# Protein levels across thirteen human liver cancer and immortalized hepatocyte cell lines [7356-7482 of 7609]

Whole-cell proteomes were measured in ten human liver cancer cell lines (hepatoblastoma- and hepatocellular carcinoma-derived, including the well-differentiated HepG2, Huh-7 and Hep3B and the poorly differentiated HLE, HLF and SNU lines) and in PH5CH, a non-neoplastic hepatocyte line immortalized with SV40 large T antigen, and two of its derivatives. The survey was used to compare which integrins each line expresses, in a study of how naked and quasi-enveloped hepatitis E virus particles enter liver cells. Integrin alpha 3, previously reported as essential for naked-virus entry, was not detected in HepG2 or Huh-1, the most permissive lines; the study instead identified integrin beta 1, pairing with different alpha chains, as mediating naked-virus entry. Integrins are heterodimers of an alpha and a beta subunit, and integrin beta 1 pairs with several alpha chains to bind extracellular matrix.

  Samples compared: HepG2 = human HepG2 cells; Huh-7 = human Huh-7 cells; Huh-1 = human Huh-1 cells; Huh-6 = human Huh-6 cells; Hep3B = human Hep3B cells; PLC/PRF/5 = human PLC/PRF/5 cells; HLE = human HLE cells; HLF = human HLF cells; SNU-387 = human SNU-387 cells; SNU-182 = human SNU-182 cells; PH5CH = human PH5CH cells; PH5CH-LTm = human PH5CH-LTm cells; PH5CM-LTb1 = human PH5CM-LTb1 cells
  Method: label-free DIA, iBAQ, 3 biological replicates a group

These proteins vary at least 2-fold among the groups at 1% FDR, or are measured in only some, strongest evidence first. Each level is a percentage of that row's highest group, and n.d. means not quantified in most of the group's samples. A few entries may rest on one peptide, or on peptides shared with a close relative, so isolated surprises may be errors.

| gene | accession | HepG2 | Huh-7 | Huh-1 | Huh-6 | Hep3B | PLC/PRF/5 | HLE | HLF | SNU-387 | SNU-182 | PH5CH | PH5CH-LTm | PH5CM-LTb1 |
| --- | --- | --- | --- | --- | --- | --- | --- | --- | --- | --- | --- | --- | --- | --- |
| VCPKMT | Q9H867 | 39 | 92 | 84 | 71 | 50 | 50 | 46 | 37 | 66 | 69 | 60 | 82 | 100 |
| NDUFB1 | O75438 | 100 | 79 | 79 | 51 | 56 | 93 | 71 | 75 | 62 | 74 | 57 | n.d. | n.d. |
| CPSF4 | O95639 | 95 | 100 | 68 | 83 | 90 | 74 | 52 | 78 | 46 | 59 | 48 | 65 | 59 |
| BOD1 | Q96IK1 | 70 | 79 | 50 | 69 | 68 | 52 | 74 | 91 | 44 | 100 | 81 | 44 | 37 |
| FAM76B | Q5HYJ3 | 48 | 59 | 49 | 44 | 62 | 57 | 100 | 86 | 66 | 53 | 75 | 72 | 63 |
| XRCC4 | Q13426 | 50 | 54 | 33 | 66 | 48 | 60 | 82 | 52 | 100 | 51 | 51 | 66 | 51 |
| ACTG1 | P63261 | 63 | 57 | 38 | 56 | 37 | 78 | 43 | 38 | 26 | 100 | 27 | 48 | 38 |
| HSPA12B | Q96MM6 | 35 | 42 | n.d. | 50 | 24 | 100 | 45 | 54 | n.d. | n.d. | n.d. | n.d. | n.d. |
| SPAST | Q9UBP0 | 71 | 73 | 83 | 99 | 52 | 100 | 55 | 68 | 56 | 88 | 57 | 44 | 50 |
| CNOT4 | O95628 | 35 | 80 | 96 | 69 | 65 | 65 | 59 | 43 | 64 | 72 | 100 | 86 | 83 |
| GTF2H3 | Q13889 | 82 | 54 | 59 | 82 | 97 | 58 | 70 | 100 | 42 | 50 | 66 | 67 | 70 |
| KCTD7 | Q96MP8 | 39 | 50 | 54 | 100 | 60 | 78 | 32 | 57 | 33 | 78 | 41 | n.d. | n.d. |
| MYCBP | Q99417 | 52 | 100 | 90 | 87 | 73 | 80 | 57 | 77 | 43 | 81 | 97 | 63 | 55 |
| ZBTB43 | O43298 | n.d. | n.d. | n.d. | 32 | 33 | n.d. | n.d. | n.d. | n.d. | n.d. | 42 | 100 | 63 |
| PRICKLE3 | O43900 | n.d. | n.d. | n.d. | 27 | n.d. | 100 | n.d. | 31 | n.d. | n.d. | 24 | 34 | 34 |
| POLD1 | P28340 | 56 | 56 | 81 | 73 | 50 | 77 | 100 | 95 | 87 | 48 | 69 | 77 | 61 |
| CACNB3 | P54284 | n.d. | n.d. | n.d. | 32 | n.d. | 26 | 100 | 58 | n.d. | 38 | 97 | 96 | 59 |
| MRPS30 | Q9NP92 | 100 | 56 | 76 | 65 | 44 | 54 | 62 | 51 | 43 | 59 | 42 | 56 | 48 |
| ABCA6 | Q8N139 | 69 | 53 | 100 | 66 | 56 | 60 | 82 | 93 | 47 | 62 | 52 | 46 | 48 |
| SMIM26 | A0A096LP01 | 89 | 52 | n.d. | 100 | n.d. | 45 | 44 | 63 | 92 | 56 | n.d. | 69 | 52 |
| PDE12 | Q6L8Q7 | 62 | 77 | 100 | 68 | 70 | 60 | 73 | 44 | 38 | 57 | 41 | 60 | 77 |
| SCLT1 | Q96NL6 | n.d. | 64 | n.d. | n.d. | 42 | 35 | 100 | 80 | n.d. | 38 | 56 | n.d. | n.d. |
| MSTN | O14793 | 27 | 100 | n.d. | n.d. | n.d. | n.d. | n.d. | n.d. | n.d. | n.d. | n.d. | n.d. | n.d. |
| CLASP2 | O75122 | 57 | 86 | 73 | 72 | 61 | 90 | 55 | 48 | 100 | 86 | 49 | 43 | 44 |
| SRSF1 | Q07955 | 67 | 70 | 60 | 57 | 72 | 49 | 62 | 64 | 62 | 56 | 63 | 98 | 100 |
| NAA25 | Q14CX7 | 68 | 75 | 70 | 61 | 66 | 100 | 57 | 76 | 45 | 74 | 69 | 54 | 66 |
| LRRFIP2 | Q9Y608 | 50 | 87 | 76 | 52 | 53 | 54 | 72 | 60 | 100 | 69 | 49 | 58 | 72 |
| GEMIN7 | Q9H840 | 84 | 66 | 54 | 100 | 68 | 80 | 94 | 66 | 38 | 52 | 42 | 35 | 53 |
| AAGAB | Q6PD74 | 41 | 54 | 71 | 62 | 88 | 76 | 50 | 62 | 30 | 100 | 56 | 28 | 51 |
| SLC25A38 | Q96DW6 | n.d. | 38 | n.d. | 100 | n.d. | n.d. | n.d. | n.d. | n.d. | 25 | n.d. | n.d. | n.d. |
| GOLGA1 | Q92805 | 63 | 87 | 61 | 40 | 46 | 100 | 87 | 61 | 81 | 63 | 58 | 46 | 62 |
| INTS1 | Q8N201 | 93 | 67 | 77 | 71 | 67 | 71 | 76 | 87 | 50 | 44 | 69 | 100 | 92 |
| ZBTB8OS | Q8IWT0 | 50 | 67 | 79 | 76 | 100 | 76 | 62 | 51 | 85 | 28 | 28 | 34 | 46 |
| CASP7 | P55210 | 75 | 54 | 60 | 31 | 51 | 39 | 45 | 39 | 100 | 34 | 52 | 36 | 44 |
| SCGB1A1 | P11684 | n.d. | n.d. | n.d. | n.d. | n.d. | n.d. | n.d. | n.d. | 100 | n.d. | n.d. | 40 | 33 |
| ORC5 | O43913 | 66 | 87 | 78 | 76 | 79 | 100 | 82 | 88 | 47 | 65 | 68 | 55 | 79 |
| MIB2 | Q96AX9 | 67 | 71 | 33 | 62 | 68 | 35 | 62 | 31 | 84 | 60 | 48 | 91 | 100 |
| EPHA1 | P21709 | n.d. | n.d. | n.d. | 100 | 26 | n.d. | n.d. | n.d. | n.d. | n.d. | n.d. | n.d. | n.d. |
| PLPP2 | O43688 | n.d. | n.d. | 100 | n.d. | n.d. | 67 | n.d. | n.d. | n.d. | n.d. | 39 | 54 | 41 |
| NDUFA5 | Q16718 | 100 | 75 | 77 | 46 | 98 | 70 | 91 | 48 | 94 | 50 | 74 | 47 | 43 |
| NOP10 | Q9NPE3 | 93 | 58 | 100 | 69 | 83 | 67 | 67 | 61 | 42 | 56 | 70 | 48 | 49 |
| UCK1 | Q9HA47 | 27 | 77 | 53 | 100 | 79 | 50 | 74 | 81 | n.d. | 59 | 80 | 33 | 46 |
| F2R | P25116 | n.d. | n.d. | n.d. | n.d. | n.d. | n.d. | n.d. | 42 | 100 | n.d. | n.d. | n.d. | n.d. |
| PFN1 | P07737 | 51 | 78 | 94 | 56 | 93 | 71 | 48 | 97 | 87 | 43 | 70 | 81 | 100 |
| MED6 | O75586 | 87 | 91 | 65 | 83 | 48 | 53 | 48 | 46 | 41 | 100 | 56 | 60 | 52 |
| SP8 | Q8IXZ3 | n.d. | 100 | 75 | 86 | 76 | n.d. | n.d. | n.d. | n.d. | 28 | n.d. | n.d. | n.d. |
| CAPN15 | O75808 | 100 | 66 | n.d. | 39 | 30 | n.d. | 81 | 75 | 48 | n.d. | 68 | n.d. | n.d. |
| TRAF2 | Q12933 | 46 | 63 | 55 | 100 | 63 | 62 | 58 | 49 | 32 | 38 | 69 | 73 | 75 |
| MORC3 | Q14149 | 62 | 55 | 41 | 80 | 57 | 74 | 54 | 84 | 83 | 75 | 100 | 61 | 71 |
| FHIT | P49789 | 100 | n.d. | n.d. | 30 | n.d. | 41 | n.d. | n.d. | n.d. | 31 | n.d. | n.d. | n.d. |
| ISG20L2 | Q9H9L3 | 43 | 44 | 93 | 97 | 45 | 100 | 64 | 52 | 29 | 49 | 41 | 52 | 51 |
| RBM27 | Q9P2N5 | 61 | 51 | 80 | 64 | 66 | 43 | 100 | 64 | 59 | 57 | 70 | 77 | 83 |
| USP19 | O94966 | 69 | 100 | 78 | 68 | 71 | 56 | 62 | 30 | 66 | 56 | 65 | 59 | 76 |
| LRRC42 | Q9Y546 | 47 | 62 | 46 | 90 | 55 | 76 | 83 | 100 | 65 | 45 | 64 | 32 | 49 |
| MRPL30 | Q8TCC3 | 100 | 38 | 81 | 57 | 60 | 64 | 47 | 41 | 53 | 44 | 43 | 57 | 57 |
| TRIP11 | Q15643 | 37 | 62 | 36 | 50 | 31 | 63 | 56 | 63 | 100 | 82 | 46 | 37 | 37 |
| COX5B | P10606 | 86 | 70 | 87 | 60 | 61 | 71 | 50 | 34 | 100 | 88 | 73 | 84 | 75 |
| CCDC82 | Q8N4S0 | 100 | n.d. | 99 | 45 | n.d. | 33 | 90 | 90 | n.d. | n.d. | n.d. | n.d. | n.d. |
| HNRNPCL1 | O60812 | 75 | 93 | 100 | 73 | 83 | 66 | 66 | 63 | 37 | 85 | 57 | n.d. | 89 |
| SLC25A18 | Q9H1K4 | 23 | 47 | 100 | 33 | 12 | 41 | 31 | 22 | 38 | 16 | 18 | n.d. | n.d. |
| G6PC3 | Q9BUM1 | 33 | 32 | n.d. | 44 | 38 | 60 | 79 | 51 | n.d. | 100 | n.d. | n.d. | n.d. |
| PRR15 | Q8IV56 | 37 | 29 | 58 | 100 | n.d. | n.d. | n.d. | n.d. | n.d. | 38 | n.d. | n.d. | n.d. |
| RPL35 | P42766 | 88 | 81 | 78 | 96 | 75 | 100 | 68 | 85 | 45 | 85 | 80 | 72 | 80 |
| PHF8 | Q9UPP1 | 100 | 47 | 68 | 60 | 42 | 48 | 40 | 39 | 72 | 56 | 59 | 47 | 93 |
| RILPL1 | Q5EBL4 | 61 | 50 | n.d. | 45 | 40 | 63 | 37 | 42 | 100 | 66 | 63 | 58 | 49 |
| TMEM126B | Q8IUX1 | 100 | 56 | 43 | 87 | 85 | 37 | 73 | 41 | 34 | 51 | 40 | 71 | 68 |
| TTC17 | Q96AE7 | 95 | 97 | 40 | 100 | 53 | 99 | 59 | 50 | 44 | 37 | 58 | 66 | 82 |
| FCHO2 | Q0JRZ9 | 39 | 53 | 62 | 41 | 34 | 47 | 100 | 70 | 64 | 29 | 33 | 60 | 70 |
| SAP30L | Q9HAJ7 | 34 | n.d. | 61 | 48 | 46 | 53 | n.d. | n.d. | 100 | 72 | n.d. | 93 | 76 |
| RPL14 | P50914 | 90 | 75 | 94 | 96 | 80 | 100 | 90 | 98 | 49 | 89 | 73 | 94 | 81 |
| SPTY2D1 | Q68D10 | 63 | 60 | 100 | 81 | 46 | 69 | 60 | 50 | 48 | 60 | 56 | 51 | 56 |
| PTP4A2 | Q12974 | 33 | 59 | 48 | 100 | 37 | 61 | 89 | 71 | 72 | 72 | 46 | 57 | 65 |
| FAT4 | Q6V0I7 | n.d. | 66 | n.d. | n.d. | 29 | n.d. | 53 | 49 | 58 | 68 | 100 | 81 | n.d. |
| LTBP2 | Q14767 | n.d. | n.d. | n.d. | n.d. | n.d. | n.d. | n.d. | n.d. | 100 | n.d. | 49 | 79 | 59 |
| KCTD5 | Q9NXV2 | 36 | 44 | 48 | 50 | 60 | 71 | 55 | 62 | 38 | 57 | 100 | 37 | 40 |
| CIAO1 | O76071 | 78 | 64 | 84 | 73 | 65 | 100 | 80 | 75 | 50 | 66 | 67 | 45 | 54 |
| TIMM13 | Q9Y5L4 | 100 | 36 | 87 | 63 | 63 | 85 | 66 | 56 | 46 | 37 | 53 | 66 | 58 |
| MIER1 | Q8N108 | 60 | 84 | 56 | 71 | 47 | 75 | 90 | 100 | 32 | 43 | 75 | 61 | 54 |
| TAF4 | O00268 | 62 | 100 | 94 | 77 | 62 | 30 | 60 | 70 | 90 | 70 | 63 | 34 | 47 |
| SNX1 | Q13596 | 71 | 54 | 75 | 50 | 69 | 45 | 60 | 45 | 100 | 54 | 58 | 66 | 68 |
| PRSS48 | Q7RTY5 | 67 | 58 | 33 | 40 | n.d. | 83 | n.d. | 32 | n.d. | n.d. | n.d. | n.d. | 100 |
| SFSWAP | Q12872 | 69 | 65 | 97 | 60 | 100 | 65 | 71 | 74 | 57 | 63 | 85 | 54 | 44 |
| SRSF10 | O75494 | 100 | 92 | 93 | 98 | 60 | 74 | 76 | 96 | 37 | 74 | 53 | 39 | 45 |
| TUBB4A | P04350 | 44 | 95 | 89 | 100 | 61 | 65 | 53 | 44 | 44 | 72 | 83 | 30 | 33 |
| THAP3 | Q8WTV1 | 31 | n.d. | 54 | 56 | n.d. | 33 | 82 | 68 | 50 | n.d. | 62 | 91 | 100 |
| ELMO1 | Q92556 | 100 | 72 | 73 | 39 | 49 | 59 | 86 | 63 | 66 | 53 | 67 | 31 | 45 |
| TRMT112 | Q9UI30 | 44 | 52 | 60 | 65 | 77 | 62 | 100 | 66 | 47 | 57 | 73 | 78 | 81 |
| UBR1 | Q8IWV7 | 70 | 58 | 81 | 38 | 55 | 100 | 53 | 72 | 37 | 77 | 65 | 42 | 42 |
| SERBP1 | Q8NC51 | 80 | 76 | 86 | 100 | 64 | 84 | 64 | 88 | 43 | 56 | 89 | 83 | 90 |
| TAF5 | Q15542 | 73 | 64 | 100 | 64 | 55 | 55 | 53 | 51 | 49 | 41 | 43 | 39 | 50 |
| BLTP2 | Q14667 | 64 | 31 | 71 | 35 | 66 | 72 | 100 | 94 | 72 | 82 | 40 | 50 | 35 |
| COX7C | P15954 | 81 | 58 | 100 | 73 | 41 | 99 | 53 | 44 | 45 | 53 | 82 | 47 | 37 |
| TATDN2 | Q93075 | 43 | 100 | 65 | 92 | 52 | n.d. | 81 | 32 | 90 | 76 | n.d. | n.d. | n.d. |
| MAP3K6 | O95382 | n.d. | n.d. | n.d. | n.d. | n.d. | n.d. | n.d. | n.d. | 100 | n.d. | n.d. | 38 | 37 |
| LEO1 | Q8WVC0 | 67 | 75 | 64 | 61 | 100 | 73 | 55 | 84 | 42 | 58 | 80 | 80 | 79 |
| THBS2 | P35442 | n.d. | n.d. | n.d. | n.d. | 63 | 69 | 35 | 69 | 54 | 81 | 55 | 88 | 100 |
| ZFP36L2 | P47974 | 64 | 100 | 54 | 84 | 70 | 68 | 73 | 74 | 34 | 55 | 79 | 88 | 86 |
| APOL1 | O14791 | 100 | n.d. | n.d. | n.d. | n.d. | n.d. | n.d. | 44 | n.d. | n.d. | n.d. | 57 | 92 |
| MMGT1 | Q8N4V1 | 55 | 48 | 78 | 69 | 49 | 72 | 79 | 80 | 82 | 87 | 100 | 54 | 48 |
| ZMIZ2 | Q8NF64 | 80 | 71 | 93 | 100 | 92 | 48 | 90 | 84 | 79 | 71 | 93 | 72 | 62 |
| DHRS4L1 | P0CG22 | n.d. | n.d. | n.d. | 100 | n.d. | 36 | n.d. | n.d. | 90 | n.d. | n.d. | n.d. | n.d. |
| CD2BP2 | O95400 | 65 | 74 | 34 | 100 | 67 | 31 | 91 | 55 | 63 | 62 | 72 | 86 | 74 |
| GEMIN2 | O14893 | 61 | 64 | 57 | 48 | 61 | 51 | 62 | 48 | 50 | 44 | 63 | 96 | 100 |
| SNF8 | Q96H20 | 46 | 100 | 74 | 50 | 29 | 86 | 59 | 70 | 58 | 92 | 64 | 60 | 51 |
| MPHOSPH8 | Q99549 | 40 | 70 | 48 | 56 | 77 | 67 | 100 | 72 | 42 | 74 | 84 | 92 | 86 |
| TAF9 | Q16594 | 56 | 56 | 82 | 47 | 56 | 47 | 100 | 76 | 50 | 45 | 56 | 69 | 66 |
| NPW | Q8N729 | n.d. | 45 | n.d. | n.d. | 100 | n.d. | n.d. | n.d. | n.d. | n.d. | n.d. | n.d. | n.d. |
| FCF1 | Q9Y324 | 100 | 53 | 59 | 50 | 46 | 72 | 85 | 83 | 44 | 63 | 52 | 80 | 92 |
| POLR2G | P62487 | 70 | 60 | 72 | 71 | 77 | 69 | 54 | 61 | 74 | 44 | 87 | 91 | 100 |
| INO80E | Q8NBZ0 | n.d. | n.d. | n.d. | n.d. | n.d. | n.d. | n.d. | n.d. | n.d. | n.d. | 49 | 68 | 100 |
| SNAPC5 | O75971 | 38 | 67 | 67 | 44 | 94 | n.d. | 51 | 56 | 47 | 31 | 76 | 100 | 75 |
| EIF3E | P60228 | 58 | 58 | 91 | 72 | 63 | 65 | 82 | 80 | 61 | 50 | 75 | 100 | 92 |
| NAP1L5 | Q96NT1 | n.d. | n.d. | n.d. | n.d. | 46 | n.d. | 100 | 34 | 63 | 43 | n.d. | n.d. | n.d. |
| FHDC1 | Q9C0D6 | n.d. | n.d. | n.d. | n.d. | n.d. | n.d. | n.d. | n.d. | n.d. | 100 | 39 | 86 | 67 |
| FIBP | O43427 | 76 | 59 | 69 | 57 | 100 | 87 | 87 | 97 | 43 | 39 | 75 | 37 | 39 |
| TIPIN | Q9BVW5 | 48 | 56 | 47 | 100 | 72 | 41 | 64 | 65 | 34 | 39 | 76 | 43 | 79 |
| NOTCH1 | P46531 | n.d. | n.d. | n.d. | 35 | n.d. | n.d. | n.d. | n.d. | n.d. | 100 | 64 | n.d. | n.d. |
| PTDSS2 | Q9BVG9 | 70 | 51 | 65 | 63 | 74 | 62 | 83 | 55 | 36 | 64 | 54 | 100 | 75 |
| TLK1 | Q9UKI8 | 98 | 81 | 100 | 83 | 76 | 56 | 33 | 33 | 61 | 77 | 72 | 96 | 76 |
| DUSP14 | O95147 | n.d. | 38 | 55 | 100 | 30 | n.d. | 44 | 60 | n.d. | 48 | 51 | 59 | 63 |
| MED4 | Q9NPJ6 | 49 | 79 | 45 | 56 | 59 | 34 | 61 | 47 | 57 | 61 | 100 | 88 | 89 |
| SBF2 | Q86WG5 | n.d. | n.d. | n.d. | n.d. | n.d. | n.d. | 100 | 42 | 48 | n.d. | n.d. | 33 | n.d. |
| MZT2B | Q6NZ67 | 59 | 55 | 55 | 48 | 48 | 57 | 43 | 54 | 78 | 64 | 100 | 56 | 53 |
| RSF1 | Q96T23 | 75 | 61 | 50 | 59 | 65 | 77 | 90 | 100 | 95 | 99 | 63 | 66 | 44 |
| GET1 | O00258 | 49 | 43 | 46 | 40 | 32 | 100 | 69 | 68 | 34 | 88 | 58 | 36 | 61 |
| PCDHGB4 | Q9UN71 | 61 | n.d. | 34 | n.d. | 49 | n.d. | n.d. | n.d. | 100 | 44 | 57 | n.d. | n.d. |
| VPS37A | Q8NEZ2 | 65 | 100 | 66 | 50 | 54 | 77 | 99 | 89 | 85 | 38 | 70 | 53 | 68 |